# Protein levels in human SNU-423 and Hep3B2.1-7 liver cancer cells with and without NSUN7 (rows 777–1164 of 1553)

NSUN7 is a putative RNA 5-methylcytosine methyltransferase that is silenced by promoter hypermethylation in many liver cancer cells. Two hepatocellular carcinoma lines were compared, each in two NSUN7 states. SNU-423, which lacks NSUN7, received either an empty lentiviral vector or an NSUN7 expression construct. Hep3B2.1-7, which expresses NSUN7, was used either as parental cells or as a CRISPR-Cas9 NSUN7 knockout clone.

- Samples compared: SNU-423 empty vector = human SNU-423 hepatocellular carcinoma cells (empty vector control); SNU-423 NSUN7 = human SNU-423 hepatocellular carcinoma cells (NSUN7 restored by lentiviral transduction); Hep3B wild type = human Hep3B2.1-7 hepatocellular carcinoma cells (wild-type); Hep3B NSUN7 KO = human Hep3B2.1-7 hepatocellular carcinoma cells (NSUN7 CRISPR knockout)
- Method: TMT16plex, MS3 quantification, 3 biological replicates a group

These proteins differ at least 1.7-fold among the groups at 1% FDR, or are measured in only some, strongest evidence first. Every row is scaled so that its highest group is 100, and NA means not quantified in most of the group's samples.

| gene | SNU-423 empty vector | SNU-423 NSUN7 | Hep3B wild type | Hep3B NSUN7 KO |
| --- | --- | --- | --- | --- |
| ZSCAN25 | 39 | 38 | 92 | 100 |
| ATM | 100 | 81 | 39 | 33 |
| LAMP1 | 56 | 40 | 100 | 96 |
| CRIM1 | 100 | 98 | 30 | 30 |
| SMURF2 | 82 | 100 | 43 | 39 |
| SCARB2 | 52 | 48 | 100 | 85 |
| XXYLT1 | 32 | 47 | 100 | 93 |
| GNPDA2 | 100 | 86 | 41 | 39 |
| CIAO3 | 100 | 93 | 43 | 44 |
| ANO10 | 76 | 100 | 41 | 33 |
| CENPI | 100 | 85 | 44 | 40 |
| HADH | 36 | 51 | 100 | 95 |
| CTNND2 | 43 | 52 | 100 | 93 |
| KIF15 | 100 | 99 | 54 | 42 |
| SDF2 | 37 | 46 | 100 | 78 |
| SP4 | 39 | 30 | 100 | 77 |
| MRPL35 | 45 | 44 | 100 | 88 |
| HMOX2 | 100 | 89 | 46 | 43 |
| CPNE3 | 100 | 92 | 50 | 51 |
| NFKB1 | 53 | 42 | 100 | 100 |
| SFR1 | 100 | 91 | 38 | 39 |
| DDX50 | 100 | 86 | 46 | 50 |
| HEBP2 | 81 | 100 | 41 | 44 |
| RALB | 100 | 91 | 47 | 41 |
| UBE2H | 100 | 100 | 41 | 44 |
| PRPF39 | 51 | 42 | 86 | 100 |
| TMEM135 | 48 | 46 | 96 | 100 |
| MCRIP1 | 100 | 73 | 42 | 44 |
| ACP2 | 39 | 49 | 82 | 100 |
| OS9 | 46 | 50 | 100 | 95 |
| EIF2AK4 | 100 | 83 | 41 | 34 |
| CAMK2G | 100 | 59 | 37 | 38 |
| G3BP2 | 45 | 46 | 100 | 100 |
| OSTC | 39 | 43 | 95 | 100 |
| HPS6 | 100 | 80 | 48 | 43 |
| ASNS | 42 | 42 | 72 | 100 |
| CENPH | 100 | 92 | 40 | 40 |
| PRAF2 | 100 | 86 | 40 | 32 |
| DST | 100 | 93 | 47 | 47 |
| TSN | 49 | 46 | 95 | 100 |
| GLMP | 30 | 67 | 100 | 87 |
| ERMP1 | 47 | 50 | 100 | 88 |
| APMAP | 63 | 100 | 48 | 42 |
| PDCD2 | 100 | 61 | 38 | 40 |
| DCXR | 48 | 49 | 98 | 100 |
| NUDCD3 | 51 | 52 | 100 | 94 |
| FAM114A1 | 100 | 95 | 46 | 49 |
| CD59 | 44 | 100 | 43 | 28 |
| BARD1 | 100 | 67 | 49 | 27 |
| ACADS | 48 | 45 | 100 | 82 |
| ARHGAP10 | 100 | 79 | 45 | 39 |
| DLAT | 56 | 51 | 96 | 100 |
| EPDR1 | 71 | 100 | 49 | 32 |
| CBFB | 100 | 90 | 54 | 50 |
| MAIP1 | 47 | 45 | 97 | 100 |
| ABLIM1 | 100 | 92 | 51 | 51 |
| TOLLIP | 40 | 48 | 100 | 80 |
| PRPS2 | 90 | 100 | 57 | 48 |
| NDUFB7 | 36 | 27 | 100 | 30 |
| BIN1 | 100 | 66 | 42 | 36 |
| PI4K2A | 99 | 100 | 55 | 46 |
| TPBG | 89 | 100 | 45 | 38 |
| NUFIP2 | 46 | 45 | 90 | 100 |
| ILK | 100 | 86 | 51 | 51 |
| FN3K | 37 | 49 | 75 | 100 |
| ERBIN | 94 | 100 | 56 | 52 |
| ANKRD46 | 63 | 38 | 98 | 100 |
| LHPP | 44 | 32 | 68 | 100 |
| SLC16A3 | 100 | 97 | 43 | 35 |
| ATL3 | 87 | 100 | 51 | 44 |
| RPRD1A | 57 | 43 | 100 | 96 |
| PTK7 | 45 | 54 | 100 | 94 |
| TTYH3 | 32 | 32 | 100 | 78 |
| MIA2 | 48 | 54 | 96 | 100 |
| AFAP1 | 100 | 89 | 50 | 47 |
| NDUFA4 | 35 | 42 | 97 | 100 |
| CDK11B | 56 | 54 | 98 | 100 |
| TMT1B | 48 | 46 | 100 | 86 |
| IFT22 | 100 | 97 | 42 | 41 |
| UGGT1 | 44 | 50 | 99 | 100 |
| CBX4 | 42 | 35 | 81 | 100 |
| KYNU | 40 | 100 | 33 | 29 |
| SNX3 | 91 | 100 | 52 | 45 |
| SLC39A1 | 33 | 46 | 100 | 74 |
| TFE3 | 75 | 100 | 34 | 31 |
| CHMP4C | 40 | 44 | 83 | 100 |
| FAM171A2 | 42 | 45 | 100 | 81 |
| TRAPPC9 | 42 | 39 | 100 | 78 |
| GRK6 | 100 | 92 | 41 | 49 |
| RACGAP1 | 100 | 91 | 45 | 42 |
| MRPS30 | 53 | 41 | 100 | 99 |
| SLC4A7 | 100 | 99 | 68 | 44 |
| ZSCAN2 | 58 | 39 | 84 | 100 |
| TST | 60 | 51 | 100 | 99 |
| SEL1L3 | 39 | 43 | 100 | 95 |
| MICU2 | 50 | 52 | 100 | 92 |
| STXBP1 | 99 | 100 | 45 | 37 |
| MRPL4 | 45 | 51 | 100 | 88 |
| ABHD14B | 100 | 100 | 47 | 55 |
| SFT2D3 | 47 | 42 | 96 | 100 |
| CHERP | 50 | 47 | 100 | 100 |
| PTP4A2 | 100 | 92 | 33 | 29 |
| GSPT2 | 100 | 63 | 52 | 32 |
| PRR36 | 57 | 31 | 100 | 83 |
| SPTBN2 | 58 | 42 | 100 | 84 |
| POFUT2 | 38 | 56 | 100 | 95 |
| FARSB | 97 | 100 | 51 | 55 |
| SHMT1 | 32 | 50 | 90 | 100 |
| SHMT2 | 47 | 47 | 88 | 100 |
| SMARCA2 | 100 | 93 | 56 | 46 |
| CTNNAL1 | 82 | 100 | 50 | 42 |
| ARHGEF10 | 100 | 92 | 43 | 44 |
| MBD3 | 52 | 38 | 100 | 87 |
| VARS1 | 47 | 50 | 91 | 100 |
| LOXL2 | 75 | 100 | 42 | 44 |
| BCAS3 | 100 | 78 | 50 | 39 |
| RAB43 | 48 | 41 | 100 | 90 |
| PGAM1 | 54 | 100 | 37 | 30 |
| GORAB | 39 | 43 | 100 | 100 |
| NLRX1 | 42 | 56 | 100 | 90 |
| RHEB | 100 | 78 | 40 | 45 |
| GPT2 | 58 | 49 | 100 | 99 |
| POR | 47 | 50 | 76 | 100 |
| PISD | 52 | 48 | 100 | 93 |
| PACSIN3 | 45 | 42 | 91 | 100 |
| ACTR1A | 100 | 95 | 47 | 44 |
| CXADR | 50 | 51 | 95 | 100 |
| SORBS3 | 47 | 48 | 100 | 98 |
| TOP3B | 100 | 79 | 48 | 39 |
| INSR | 57 | 47 | 96 | 100 |
| SPR | 49 | 55 | 95 | 100 |
| INHBE | 61 | 29 | 100 | 63 |
| RRM2 | 100 | 97 | 49 | 41 |
| LCLAT1 | 89 | 100 | 55 | 51 |
| RAB13 | 95 | 100 | 57 | 45 |
| PRKD1 | 35 | 37 | 100 | 91 |
| SERPINH1 | 32 | 45 | 100 | 93 |
| SP100 | 100 | 96 | 57 | 44 |
| CENPK | 100 | 76 | 44 | 41 |
| NDUFA11 | 45 | 40 | 100 | 84 |
| RAB9A | 77 | 100 | 58 | 47 |
| TMOD1 | 71 | 100 | 39 | 34 |
| BUB1B | 51 | 38 | 100 | 88 |
| PNKP | 34 | 36 | 90 | 100 |
| SKA2 | 100 | 59 | 32 | 30 |
| MALT1 | 100 | 91 | 55 | 50 |
| AZGP1 | 52 | 37 | 100 | 76 |
| FMNL3 | 100 | 70 | 46 | 29 |
| TRAF1 | 60 | 100 | 31 | 33 |
| CPVL | 53 | 37 | 88 | 100 |
| COX5B | 53 | 51 | 100 | 83 |
| HSPE1 | 35 | 39 | 81 | 100 |
| FNBP1L | 54 | 51 | 100 | 94 |
| ADGRE5 | 86 | 100 | 50 | 45 |
| CARMIL1 | 52 | 55 | 96 | 100 |
| DIAPH1 | 82 | 100 | 46 | 47 |
| IRGQ | 37 | 35 | 80 | 100 |
| HNRNPD | 38 | 35 | 92 | 100 |
| AKT1 | 100 | 86 | 50 | 51 |
| COA6 | 61 | 35 | 100 | 94 |
| EFHD2 | 100 | 75 | 46 | 43 |
| NR2F2 | 100 | 81 | 43 | 32 |
| NUDT4 | 42 | 36 | 87 | 100 |
| UBA1 | 85 | 100 | 53 | 45 |
| ECPAS | 100 | 99 | 52 | 55 |
| CTNNBIP1 | 32 | 32 | 83 | 100 |
| TRIM28 | 57 | 50 | 98 | 100 |
| AGA | 99 | 100 | 57 | 47 |
| APBB1 | 98 | 100 | 45 | 38 |
| DSC2 | 32 | 45 | 100 | 64 |
| PPA1 | 89 | 100 | 40 | 43 |
| PPIG | 47 | 47 | 100 | 96 |
| TIMM44 | 48 | 45 | 84 | 100 |
| GSTZ1 | 100 | 92 | 45 | 54 |
| MAP3K7 | 100 | 92 | 50 | 56 |
| CPQ | 32 | 43 | 100 | 84 |
| RBM33 | 59 | 46 | 85 | 100 |
| BRD9 | 49 | 50 | 86 | 100 |
| SFXN3 | 91 | 100 | 49 | 44 |
| NAV1 | 84 | 100 | 39 | 33 |
| LONP1 | 54 | 46 | 99 | 100 |
| GOLGA4 | 100 | 100 | 56 | 52 |
| FAH | 100 | 82 | 51 | 68 |
| SRP14 | 39 | 39 | 93 | 100 |
| ZMIZ2 | 100 | 81 | 43 | 50 |
| ACO1 | 100 | 86 | 56 | 51 |
| INPPL1 | 99 | 100 | 46 | 44 |
| STAMBPL1 | 100 | 91 | 46 | 42 |
| PSMG2 | 97 | 100 | 56 | 48 |
| FHOD1 | 75 | 100 | 47 | 38 |
| FCGRT | 48 | 44 | 100 | 100 |
| DDO | 100 | 86 | 39 | 33 |
| GTPBP6 | 95 | 100 | 56 | 49 |
| SH3GLB1 | 100 | 77 | 56 | 45 |
| CRKL | 57 | 47 | 91 | 100 |
| TWF1 | 98 | 100 | 41 | 45 |
| PLD1 | 46 | 38 | 100 | 87 |
| PGM3 | 100 | 95 | 55 | 53 |
| CPT2 | 52 | 55 | 100 | 93 |
| JUP | 58 | 41 | 100 | 96 |
| ATP5MJ | 48 | 60 | 100 | 96 |
| CAMSAP1 | 100 | 92 | 51 | 43 |
| CLIC4 | 67 | 100 | 43 | 38 |
| CDC123 | 91 | 100 | 49 | 53 |
| TRIM25 | 70 | 100 | 45 | 45 |
| GTF2I | 44 | 43 | 78 | 100 |
| ATG3 | 100 | 81 | 42 | 44 |
| STBD1 | 55 | 47 | 97 | 100 |
| INPP5F | 100 | 68 | 45 | 33 |
| NDC80 | 96 | 100 | 56 | 54 |
| SHROOM2 | 46 | 43 | 100 | 84 |
| BAG4 | 39 | 41 | 100 | 100 |
| BRCA1 | 96 | 100 | 52 | 43 |
| GNG12 | 93 | 100 | 40 | 45 |
| TDRD3 | 100 | 97 | 41 | 42 |
| CSK | 38 | 49 | 89 | 100 |
| TGFBI | 91 | 100 | 48 | 41 |
| HSBP1 | 100 | 96 | 51 | 45 |
| ENO1 | 96 | 100 | 46 | 51 |
| GPR108 | 100 | 87 | 42 | 51 |
| SMYD2 | 42 | 46 | 100 | 100 |
| NCEH1 | 100 | 99 | 51 | 40 |
| ERG28 | 48 | 50 | 95 | 100 |
| CAP2 | 100 | 92 | 55 | 46 |
| DENND4A | 59 | 48 | 86 | 100 |
| NCOR2 | 100 | 94 | 59 | 51 |
| DIAPH2 | 100 | 80 | 49 | 41 |
| GMPPB | 99 | 100 | 53 | 51 |
| CYGB | 100 | 92 | 49 | 58 |
| TRIM38 | 100 | 99 | 44 | 50 |
| TMF1 | 93 | 100 | 56 | 47 |
| ARHGDIA | 100 | 86 | 46 | 40 |
| PCNP | 36 | 32 | 100 | 94 |
| MTX2 | 48 | 61 | 100 | 100 |
| MOB1A | 95 | 100 | 60 | 51 |
| RAB17 | 45 | 48 | 100 | 96 |
| CHAMP1 | 61 | 43 | 100 | 91 |
| DDX43 | 91 | 100 | 41 | 46 |
| CYB5R4 | 86 | 100 | 49 | 47 |
| TRIR | 44 | 37 | 83 | 100 |
| SNX12 | 100 | 96 | 57 | 50 |
| GPATCH4 | 54 | 44 | 77 | 100 |
| TARS2 | 53 | 53 | 100 | 100 |
| PSAT1 | 53 | 50 | 91 | 100 |
| MEX3A | 67 | 37 | 82 | 100 |
| VEZT | 50 | 44 | 100 | 80 |
| MAPK13 | 41 | 49 | 100 | 92 |
| PEPD | 61 | 55 | 92 | 100 |
| GRWD1 | 34 | 42 | 65 | 100 |
| SPDL1 | 89 | 100 | 44 | 46 |
| PHAF1 | 98 | 100 | 48 | 49 |
| OCLN | 50 | 48 | 91 | 100 |
| TMEM51 | 97 | 100 | 56 | 41 |
| L1CAM | 68 | 100 | 44 | 46 |
| AIP | 50 | 56 | 97 | 100 |
| GOPC | 89 | 100 | 45 | 51 |
| OPTN | 98 | 100 | 53 | 48 |
| FRYL | 100 | 84 | 51 | 53 |
| ATP5IF1 | 89 | 100 | 48 | 42 |
| ONECUT2 | 38 | 66 | 95 | 100 |
| LAMA5 | 62 | 47 | 98 | 100 |
| PPIF | 80 | 100 | 48 | 53 |
| CEMIP2 | 59 | 49 | 100 | 86 |
| CCDC85B | 100 | 80 | 44 | 40 |
| APPL2 | 100 | 84 | 60 | 47 |
| RAB22A | 100 | 98 | 54 | 47 |
| SLC27A4 | 85 | 100 | 55 | 51 |
| NDUFA2 | 100 | 66 | 49 | 44 |
| TCF12 | 35 | 42 | 78 | 100 |
| PURA | 100 | 89 | 48 | 40 |
| MRPL30 | 44 | 35 | 100 | 95 |
| SRGAP1 | 100 | 82 | 41 | 35 |
| CCDC9 | 67 | 39 | 90 | 100 |
| DENND2B | 56 | 49 | 92 | 100 |
| RASA1 | 100 | 97 | 49 | 40 |
| DNAJC3 | 44 | 40 | 100 | 79 |
| ANKRD17 | 55 | 54 | 95 | 100 |
| PNKD | 51 | 48 | 100 | 96 |
| TAOK2 | 83 | 100 | 44 | 47 |
| ARHGAP18 | 100 | 86 | 48 | 39 |
| TUBGCP4 | 49 | 52 | 85 | 100 |
| DNAJC17 | 48 | 45 | 78 | 100 |
| SDR39U1 | 47 | 48 | 100 | 85 |
| GGA1 | 48 | 45 | 85 | 100 |
| GLO1 | 78 | 100 | 52 | 48 |
| ZNF768 | 48 | 47 | 100 | 98 |
| MESD | 55 | 46 | 100 | 95 |
| IQGAP1 | 93 | 100 | 55 | 52 |
| SLC39A10 | 49 | 55 | 100 | 90 |
| SNTA1 | 96 | 100 | 47 | 36 |
| FAM111A | 75 | 100 | 44 | 34 |
| ZNF579 | 61 | 51 | 100 | 91 |
| ELF4 | 83 | 100 | 69 | 37 |
| PRIM1 | 96 | 100 | 53 | 56 |
| MELTF | 56 | 48 | 100 | 91 |
| AACS | 100 | 99 | 53 | 57 |
| DAB2 | 52 | 47 | 100 | 100 |
| TLN2 | 57 | 36 | 74 | 100 |
| SEC23IP | 100 | 87 | 56 | 63 |
| PLS3 | 100 | 59 | 48 | 39 |
| LMCD1 | 67 | 36 | 100 | 47 |
| ZNF3 | 51 | 36 | 82 | 100 |
| ATP5F1D | 41 | 66 | 100 | 95 |
| RPS6KA4 | 97 | 100 | 44 | 46 |
| ASRGL1 | 48 | 50 | 77 | 100 |
| FUT8 | 100 | 94 | 51 | 52 |
| PDCD6IP | 100 | 83 | 58 | 50 |
| P3H2 | 100 | 75 | 45 | 36 |
| KDM2A | 55 | 59 | 92 | 100 |
| SEC11C | 47 | 49 | 100 | 73 |
| DLG3 | 58 | 39 | 100 | 69 |
| HMGCS1 | 63 | 54 | 100 | 99 |
| LRRC58 | 100 | 90 | 56 | 45 |
| ECT2 | 48 | 47 | 100 | 90 |
| PHF23 | 41 | 49 | 88 | 100 |
| NAXD | 46 | 48 | 100 | 96 |
| LGALS1 | 96 | 100 | 50 | 42 |
| CEP78 | 93 | 100 | 51 | 53 |
| PSME1 | 97 | 100 | 53 | 54 |
| ATXN7 | 100 | 77 | 49 | 39 |
| NT5DC3 | 98 | 100 | 53 | 57 |
| DTD1 | 100 | 100 | 58 | 50 |
| NUMA1 | 77 | 100 | 50 | 51 |
| MRPL46 | 55 | 58 | 100 | 98 |
| CLN3 | 54 | 44 | 100 | 75 |
| LLGL2 | 61 | 43 | 100 | 97 |
| PPFIBP2 | 71 | 39 | 100 | 91 |
| MOSPD2 | 79 | 100 | 59 | 43 |
| SLC17A5 | 51 | 58 | 100 | 90 |
| FNTA | 50 | 48 | 100 | 98 |
| ARHGEF12 | 100 | 89 | 57 | 52 |
| PDIA4 | 43 | 45 | 82 | 100 |
| MRPL45 | 59 | 54 | 98 | 100 |
| RTN4RL2 | 45 | 40 | 83 | 100 |
| HINT3 | 100 | 93 | 56 | 44 |
| TTC19 | 52 | 57 | 94 | 100 |
| SIGIRR | 41 | 52 | 84 | 100 |
| LYPLA2 | 61 | 49 | 87 | 100 |
| LRPAP1 | 61 | 43 | 100 | 93 |
| MAN2B1 | 51 | 51 | 100 | 98 |
| CTSD | 43 | 47 | 80 | 100 |
| LGALS8 | 53 | 51 | 88 | 100 |
| ELK1 | 72 | 100 | 45 | 40 |
| CD99 | 100 | 95 | 86 | 49 |
| SETD7 | 53 | 46 | 100 | 76 |
| CCDC124 | 100 | 93 | 57 | 51 |
| RBM15B | 100 | 91 | 60 | 48 |
| USP9X | 100 | 96 | 55 | 55 |
| MTMR1 | 100 | 84 | 44 | 44 |
| STMN1 | 100 | 70 | 49 | 44 |
| XIAP | 100 | 82 | 39 | 38 |
| DPCD | 100 | 93 | 52 | 54 |
| PALM | 44 | 55 | 100 | 100 |
| BIN3 | 95 | 100 | 52 | 50 |
| CDK4 | 37 | 64 | 94 | 100 |
| LRRC1 | 56 | 54 | 100 | 92 |
| SLIT2 | 42 | 52 | 75 | 100 |
| DHRS7B | 42 | 45 | 77 | 100 |
| JPT2 | 100 | 81 | 54 | 45 |
| EPHA1 | 43 | 49 | 78 | 100 |
| FRMD6 | 100 | 83 | 52 | 43 |
| MYO1E | 100 | 83 | 55 | 57 |
| PNMA3 | 37 | 46 | 83 | 100 |
| FLVCR1 | 52 | 41 | 100 | 81 |
| TOR4A | 55 | 43 | 100 | 88 |
| PSAP | 100 | 94 | 54 | 58 |
| HUWE1 | 100 | 93 | 59 | 54 |
| FAM120C | 100 | 98 | 43 | 40 |
| NFXL1 | 61 | 50 | 86 | 100 |
| P3H3 | 49 | 46 | 100 | 85 |
| OCIAD2 | 97 | 100 | 64 | 52 |
| KIF11 | 100 | 83 | 60 | 51 |
| RDH13 | 52 | 49 | 95 | 100 |
| MRPL13 | 67 | 45 | 100 | 98 |
| SRC | 44 | 53 | 80 | 100 |
| MYDGF | 43 | 37 | 97 | 100 |
| SRRM2 | 73 | 51 | 92 | 100 |
| KRT18 | 43 | 50 | 70 | 100 |
| MKRN2 | 100 | 93 | 74 | 46 |
| UGT2B4 | 54 | 47 | 100 | 92 |
| NDUFAB1 | 39 | 64 | 100 | 98 |
| TMEM106B | 54 | 61 | 100 | 96 |
| B4GALT3 | 53 | 45 | 90 | 100 |
| STXBP2 | 61 | 48 | 93 | 100 |
| COBL | 53 | 51 | 89 | 100 |
| NTMT1 | 100 | 95 | 55 | 56 |
| SUN2 | 39 | 61 | 100 | 63 |
| TRIO | 100 | 90 | 48 | 40 |